== Plasma metabolites of mice with experimental autoimmune encephalomyelitis on three diets, with or without dimethyl fumarate ==

Female mice were fed normal chow, a high-fiber diet or a lauric acid-rich diet. After two weeks, experimental autoimmune encephalomyelitis, a model of multiple sclerosis, was induced by immunization with MOG35-55 peptide in complete Freund's adjuvant plus pertussis toxin. The mice then received dimethyl fumarate, a multiple sclerosis drug whose active metabolite monomethyl fumarate acts partly through the neutrophil receptor HCA2, or vehicle by gavage every 12 hours until day 28. Blood plasma was taken shortly after the final dose.

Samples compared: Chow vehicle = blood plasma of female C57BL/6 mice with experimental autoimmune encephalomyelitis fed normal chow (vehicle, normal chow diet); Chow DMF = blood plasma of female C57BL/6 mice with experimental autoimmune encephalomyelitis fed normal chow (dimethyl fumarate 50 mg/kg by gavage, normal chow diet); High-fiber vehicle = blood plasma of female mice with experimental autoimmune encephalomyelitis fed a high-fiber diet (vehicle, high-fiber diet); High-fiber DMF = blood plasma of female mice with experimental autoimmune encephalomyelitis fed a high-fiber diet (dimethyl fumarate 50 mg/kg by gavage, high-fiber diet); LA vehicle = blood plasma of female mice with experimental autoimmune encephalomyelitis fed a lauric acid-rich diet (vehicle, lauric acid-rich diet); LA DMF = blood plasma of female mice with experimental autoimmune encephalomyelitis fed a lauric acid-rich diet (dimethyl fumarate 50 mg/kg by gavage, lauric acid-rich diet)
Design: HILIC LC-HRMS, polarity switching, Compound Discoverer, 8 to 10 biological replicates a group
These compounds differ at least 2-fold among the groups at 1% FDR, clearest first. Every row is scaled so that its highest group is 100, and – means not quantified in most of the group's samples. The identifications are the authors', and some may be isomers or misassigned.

molecule,Chow vehicle,Chow DMF,High-fiber vehicle,High-fiber DMF,LA vehicle,LA DMF
Equol,100,82,<1,<1,<1,<1
Glycitein,100,98,1,<1,<1,<1
Maleamic acid,4,48,3,100,3,76
CAR 12:0,7,4,7,4,100,65
Hydroxyproline,10,10,19,14,100,95
CAR 10:0,13,7,9,7,100,52
Ferulic acid,94,100,11,4,6,5
CAR 8:0,17,7,13,8,100,35
Pantothenic acid,41,32,100,59,64,53
Aminoadipic acid,44,50,100,91,82,90
Deoxycarnitine,100,81,58,51,38,37
Prolylleucine,32,25,100,46,37,34
Kynurenic acid,100,96,72,58,33,58
Kynurenine,87,100,96,99,46,65
N-Acetyltyrosine,57,60,100,68,41,47
2-Oxoadipic acid,43,43,87,65,81,100
Proline,43,48,100,66,65,67

The soy isoflavones equol and glycitein, along with ferulic acid, are high only in chow-fed mice, which fits soy and plant material in standard chow that the purified diets lack. Lauroyl-, decanoyl- and octanoylcarnitine peak in vehicle-treated mice on the lauric acid-rich diet, consistent with the extra dietary medium-chain fat, and are lower with dimethyl fumarate on that diet. Maleamic acid is low in every vehicle group and rises with dimethyl fumarate on all three diets.